# Phosphosite levels in human HPAF-II pancreatic cancer xenografts after PORCN inhibition with ETC-159 (8 h and 56 h)

Human HPAF-II pancreatic cancer cells, which depend on secreted Wnt ligands, were grown as orthotopic tumours in immunodeficient NSG mice. The mice received vehicle or ETC-159 for 8 or 56 hours. ETC-159 inhibits PORCN, the acyltransferase that palmitoleoylates Wnt proteins and is needed for their secretion, so it shuts down Wnt signalling. Phosphopeptides were enriched with titanium dioxide from tumour digests and quantified label-free.

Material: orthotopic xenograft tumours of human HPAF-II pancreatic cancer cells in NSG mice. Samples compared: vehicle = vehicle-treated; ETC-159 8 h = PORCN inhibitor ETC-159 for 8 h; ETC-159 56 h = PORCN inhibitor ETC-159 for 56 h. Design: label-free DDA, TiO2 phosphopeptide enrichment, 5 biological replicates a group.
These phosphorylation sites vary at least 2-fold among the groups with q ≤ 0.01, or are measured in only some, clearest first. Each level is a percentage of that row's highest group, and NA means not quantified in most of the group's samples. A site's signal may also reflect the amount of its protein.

MYBBP1A S1163 – Myb-binding protein 1A [Q9BQG0]: vehicle = 100, ETC-159 8 h = 73, ETC-159 56 h = 13
NOLC1 T607 and/or T610 – Nucleolar and coiled-body phosphoprotein 1 [Q14978]: vehicle = 100, ETC-159 8 h = 93, ETC-159 56 h = 13
MKI67 S2344 – Proliferation marker protein Ki-67 [P46013]: vehicle = 100, ETC-159 8 h = 100, ETC-159 56 h = 17
DLG5 S295 – Disks large homolog 5 [Q8TDM6]: vehicle = NA, ETC-159 8 h = 100, ETC-159 56 h = 4
LMNB1 S23 – Lamin-B1 [P20700]: vehicle = 100, ETC-159 8 h = 99, ETC-159 56 h = 19
HSF1 S363 – Heat shock factor protein 1 [Q00613]: vehicle = 100, ETC-159 8 h = 83, ETC-159 56 h = 21
LIG1 S76 – DNA ligase 1 [P18858]: vehicle = 100, ETC-159 8 h = 74, ETC-159 56 h = 22
GTSE1 S599 – G2 and S phase-expressed protein 1 [Q9NYZ3]: vehicle = 100, ETC-159 8 h = 92, ETC-159 56 h = 23
LIG1 S66 – DNA ligase 1 [P18858]: vehicle = 100, ETC-159 8 h = 85, ETC-159 56 h = 27
GTSE1 S594 – G2 and S phase-expressed protein 1 [Q9NYZ3]: vehicle = 100, ETC-159 8 h = 97, ETC-159 56 h = 23
LMNB1 T20 – Lamin-B1 [P20700]: vehicle = 93, ETC-159 8 h = 100, ETC-159 56 h = 19
LMNB1 S391 – Lamin-B1 [P20700]: vehicle = 100, ETC-159 8 h = 85, ETC-159 56 h = 24
LMNB1 S393 – Lamin-B1 [P20700]: vehicle = 100, ETC-159 8 h = 86, ETC-159 56 h = 24
TP53BP1 S1673 and/or S1678 – TP53-binding protein 1 [Q12888]: vehicle = 99, ETC-159 8 h = 100, ETC-159 56 h = 25
UIMC1 S44 and/or S46 – BRCA1-A complex subunit RAP80 [Q96RL1]: vehicle = 23, ETC-159 8 h = 100, ETC-159 56 h = 9
CDK2 T14 and/or Y15 – Cyclin-dependent kinase 2 [P24941]: vehicle = 85, ETC-159 8 h = 100, ETC-159 56 h = 20
KPNA2 S62 – Importin subunit alpha-1 [P52292]: vehicle = 100, ETC-159 8 h = 80, ETC-159 56 h = 25
LAD1 S121 – Ladinin-1 [O00515]: vehicle = 100, ETC-159 8 h = 89, ETC-159 56 h = 24
OSBPL8 S65 and/or S68 – Oxysterol-binding protein-related protein 8 [Q9BZF1]: vehicle = 100, ETC-159 8 h = 88, ETC-159 56 h = 23
TOP2A S1377 – DNA topoisomerase 2-alpha [P11388]: vehicle = 88, ETC-159 8 h = 100, ETC-159 56 h = 24
TOP2A S1374 – DNA topoisomerase 2-alpha [P11388]: vehicle = 95, ETC-159 8 h = 100, ETC-159 56 h = 26
GAPDH S83 – Glyceraldehyde-3-phosphate dehydrogenase [P04406]: vehicle = 17, ETC-159 8 h = 100, ETC-159 56 h = 71
FLNA S1084 – Filamin-A [P21333]: vehicle = 100, ETC-159 8 h = 70, ETC-159 56 h = 17
MKI67 S308 – Proliferation marker protein Ki-67 [P46013]: vehicle = 100, ETC-159 8 h = 85, ETC-159 56 h = 21
TIMELESS S1173 – Protein timeless homolog [Q9UNS1]: vehicle = 100, ETC-159 8 h = 81, ETC-159 56 h = 26
EI24 S326 and/or S330 – Etoposide-induced protein 2.4 homolog [O14681]: vehicle = 93, ETC-159 8 h = 100, ETC-159 56 h = 40
ADD3 S677 – Gamma-adducin [Q9UEY8]: vehicle = 100, ETC-159 8 h = 70, ETC-159 56 h = 32
NUCKS1 S181 – Nuclear ubiquitous casein and cyclin-dependent kinase substrate 1 [Q9H1E3]: vehicle = 100, ETC-159 8 h = 91, ETC-159 56 h = 22
SLC6A14 S19 – Sodium- and chloride-dependent neutral and basic amino acid transporter B(0+) [Q9UN76]: vehicle = 100, ETC-159 8 h = 76, ETC-159 56 h = 36
WDHD1 S868 – WD repeat and HMG-box DNA-binding protein 1 [O75717]: vehicle = 97, ETC-159 8 h = 100, ETC-159 56 h = 30
POLE3 S122 – DNA polymerase epsilon subunit 3 [Q9NRF9]: vehicle = 100, ETC-159 8 h = 72, ETC-159 56 h = 26
NDRG2 T330 – Protein NDRG2 [Q9UN36]: vehicle = 84, ETC-159 8 h = 100, ETC-159 56 h = 37
PAXX S148 – Protein PAXX [Q9BUH6]: vehicle = 100, ETC-159 8 h = 88, ETC-159 56 h = 35
PDS5B S1283 – Sister chromatid cohesion protein PDS5 homolog B [Q9NTI5]: vehicle = 94, ETC-159 8 h = 100, ETC-159 56 h = 43
MPRIP S289 and/or S292 – Myosin phosphatase Rho-interacting protein [Q6WCQ1]: vehicle = 37, ETC-159 8 h = 50, ETC-159 56 h = 100
NCAPH2 S284 – Condensin-2 complex subunit H2 [Q6IBW4]: vehicle = 100, ETC-159 8 h = 69, ETC-159 56 h = 30
NDRG2 S332 – Protein NDRG2 [Q9UN36]: vehicle = 86, ETC-159 8 h = 100, ETC-159 56 h = 37
FAM83E S386 – Protein FAM83E [Q2M2I3]: vehicle = 42, ETC-159 8 h = 27, ETC-159 56 h = 100
RAD18 S471 – E3 ubiquitin-protein ligase RAD18 [Q9NS91]: vehicle = 100, ETC-159 8 h = 72, ETC-159 56 h = 39
SON S1780 and/or S1782 and/or S1783 – Protein SON [P18583]: vehicle = 24, ETC-159 8 h = 100, ETC-159 56 h = 31
RRP1B S732 – Ribosomal RNA processing protein 1 homolog B [Q14684]: vehicle = 100, ETC-159 8 h = 82, ETC-159 56 h = 31
WAPL S221 and/or S226 – Wings apart-like protein homolog [Q7Z5K2]: vehicle = 96, ETC-159 8 h = 100, ETC-159 56 h = 45
EPB41L1 T550 – Band 4.1-like protein 1 [Q9H4G0]: vehicle = 98, ETC-159 8 h = 100, ETC-159 56 h = 29
RRP1B S736 – Ribosomal RNA processing protein 1 homolog B [Q14684]: vehicle = 100, ETC-159 8 h = 89, ETC-159 56 h = 32
ZNF185 S153 – Zinc finger protein 185 [O15231]: vehicle = 37, ETC-159 8 h = 34, ETC-159 56 h = 100
MSH6 S227 – DNA mismatch repair protein Msh6 [P52701]: vehicle = 100, ETC-159 8 h = 72, ETC-159 56 h = 36
UBAP2L S439 – Ubiquitin-associated protein 2-like [Q14157]: vehicle = 96, ETC-159 8 h = 100, ETC-159 56 h = 35
NHERF1 S294 – Na(+)/H(+) exchange regulatory cofactor NHE-RF1 [O14745]: vehicle = 30, ETC-159 8 h = 34, ETC-159 56 h = 100
SLC6A14 S22 – Sodium- and chloride-dependent neutral and basic amino acid transporter B(0+) [Q9UN76]: vehicle = 100, ETC-159 8 h = 86, ETC-159 56 h = 41
LMO7 S988 – LIM domain only protein 7 [Q8WWI1]: vehicle = 30, ETC-159 8 h = 52, ETC-159 56 h = 100
PCDH1 S973 – Protocadherin-1 [Q08174]: vehicle = 35, ETC-159 8 h = 60, ETC-159 56 h = 100
BAZ1A S1413 – Bromodomain adjacent to zinc finger domain protein 1A [Q9NRL2]: vehicle = 100, ETC-159 8 h = 71, ETC-159 56 h = 32
ZKSCAN1 S13 – Zinc finger protein with KRAB and SCAN domains 1 [P17029]: vehicle = 100, ETC-159 8 h = 77, ETC-159 56 h = 41
FAM83E S384 – Protein FAM83E [Q2M2I3]: vehicle = 41, ETC-159 8 h = 37, ETC-159 56 h = 100
EPB41L1 S546 – Band 4.1-like protein 1 [Q9H4G0]: vehicle = 100, ETC-159 8 h = 95, ETC-159 56 h = 45
NPM1 S243 – Nucleophosmin [P06748]: vehicle = 100, ETC-159 8 h = 85, ETC-159 56 h = 35
SCEL S389 – Sciellin [O95171]: vehicle = 43, ETC-159 8 h = 40, ETC-159 56 h = 100
WASF2 S308 – Actin-binding protein WASF2 [Q9Y6W5]: vehicle = 100, ETC-159 8 h = 91, ETC-159 56 h = 42
BPTF S2465 – Nucleosome-remodeling factor subunit BPTF [Q12830]: vehicle = 79, ETC-159 8 h = 100, ETC-159 56 h = 43
MARCKS S27 – Myristoylated alanine-rich C-kinase substrate [P29966]: vehicle = 100, ETC-159 8 h = 68, ETC-159 56 h = 36
ARHGAP1 S47 – Rho GTPase-activating protein 1 [Q07960]: vehicle = 37, ETC-159 8 h = 70, ETC-159 56 h = 100
MCM2 S139 – DNA replication licensing factor MCM2 [P49736]: vehicle = 100, ETC-159 8 h = 89, ETC-159 56 h = 42
FAM83E S387 – Protein FAM83E [Q2M2I3]: vehicle = 41, ETC-159 8 h = 51, ETC-159 56 h = 100
TSC22D4 S279 – TSC22 domain family protein 4 [Q9Y3Q8]: vehicle = 45, ETC-159 8 h = 53, ETC-159 56 h = 100
MICALL2 S660 – MICAL-like protein 2 [Q8IY33]: vehicle = 40, ETC-159 8 h = 62, ETC-159 56 h = 100
ARHGAP1 S50 – Rho GTPase-activating protein 1 [Q07960]: vehicle = 45, ETC-159 8 h = 76, ETC-159 56 h = 100
SMC4 S41 – Structural maintenance of chromosomes protein 4 [Q9NTJ3]: vehicle = 100, ETC-159 8 h = 84, ETC-159 56 h = 38
TRIP10 S299 – Cdc42-interacting protein 4 [Q15642]: vehicle = 44, ETC-159 8 h = 64, ETC-159 56 h = 100
HDAC4 S565 – Histone deacetylase 4 [P56524]: vehicle = 86, ETC-159 8 h = 100, ETC-159 56 h = 44
CDS1 T41 – Phosphatidate cytidylyltransferase 1 [Q92903]: vehicle = 38, ETC-159 8 h = 92, ETC-159 56 h = 100
MARCKS S135 – Myristoylated alanine-rich C-kinase substrate [P29966]: vehicle = 100, ETC-159 8 h = 94, ETC-159 56 h = 39
CCDC86 S80 – Coiled-coil domain-containing protein 86 [Q9H6F5]: vehicle = 92, ETC-159 8 h = 100, ETC-159 56 h = 43
EPS8L1 S552 – Epidermal growth factor receptor kinase substrate 8-like protein 1 [Q8TE68]: vehicle = 39, ETC-159 8 h = 49, ETC-159 56 h = 100
PPAN S359 – Suppressor of SWI4 1 homolog [Q9NQ55]: vehicle = 100, ETC-159 8 h = 88, ETC-159 56 h = 49
ATRX S598 – Transcriptional regulator ATRX [P46100]: vehicle = 100, ETC-159 8 h = 90, ETC-159 56 h = 47
FLII S856 – Protein flightless-1 homolog [Q13045]: vehicle = 100, ETC-159 8 h = 76, ETC-159 56 h = 42
LARP6 S447 and/or S451 – La-related protein 6 [Q9BRS8]: vehicle = 44, ETC-159 8 h = 62, ETC-159 56 h = 100
NAF1 S315 – H/ACA ribonucleoprotein complex non-core subunit NAF1 [Q96HR8]: vehicle = 100, ETC-159 8 h = 77, ETC-159 56 h = 49
PPID Y365 – Peptidyl-prolyl cis-trans isomerase D [Q08752]: vehicle = 67, ETC-159 8 h = 44, ETC-159 56 h = 100
ZNF532 S294 – Zinc finger protein 532 [Q9HCE3]: vehicle = 80, ETC-159 8 h = 100, ETC-159 56 h = 45
GTF3C1 S739 – General transcription factor 3C polypeptide 1 [Q12789]: vehicle = 100, ETC-159 8 h = 90, ETC-159 56 h = 49
ELF3 S212 – ETS-related transcription factor Elf-3 [P78545]: vehicle = 50, ETC-159 8 h = 73, ETC-159 56 h = 100
LAD1 S39 – Ladinin-1 [O00515]: vehicle = 43, ETC-159 8 h = 91, ETC-159 56 h = 100
NRBP2 T409 and/or T411 – Nuclear receptor-binding protein 2 [Q9NSY0]: vehicle = 49, ETC-159 8 h = 63, ETC-159 56 h = 100
MON1B S61 – Vacuolar fusion protein MON1 homolog B [Q7L1V2]: vehicle = 45, ETC-159 8 h = 56, ETC-159 56 h = 100
ARHGAP1 S51 – Rho GTPase-activating protein 1 [Q07960]: vehicle = 45, ETC-159 8 h = 74, ETC-159 56 h = 100
SMC4 S22 – Structural maintenance of chromosomes protein 4 [Q9NTJ3]: vehicle = 99, ETC-159 8 h = 100, ETC-159 56 h = 46
BAG6 S1117 – Large proline-rich protein BAG6 [P46379]: vehicle = 100, ETC-159 8 h = 91, ETC-159 56 h = 45
SPEN S1222 – Msx2-interacting protein [Q96T58]: vehicle = 100, ETC-159 8 h = 93, ETC-159 56 h = 46
BRMS1L S197 – Breast cancer metastasis-suppressor 1-like protein [Q5PSV4]: vehicle = 100, ETC-159 8 h = 87, ETC-159 56 h = 46
QSER1 S1211 – Glutamine and serine-rich protein 1 [Q2KHR3]: vehicle = 100, ETC-159 8 h = 85, ETC-159 56 h = 50

Many of the sites that fall by 56 hours lie on proliferation and DNA-replication proteins such as Ki-67, topoisomerase 2-alpha, lamin B1, DNA ligase 1 and GTSE1, consistent with slowed cell cycling after prolonged Wnt blockade. Little of this drop is seen at 8 hours. The tumours contain mouse stroma, and peptides were matched only to human sequences, so conserved host peptides may contribute to some sites.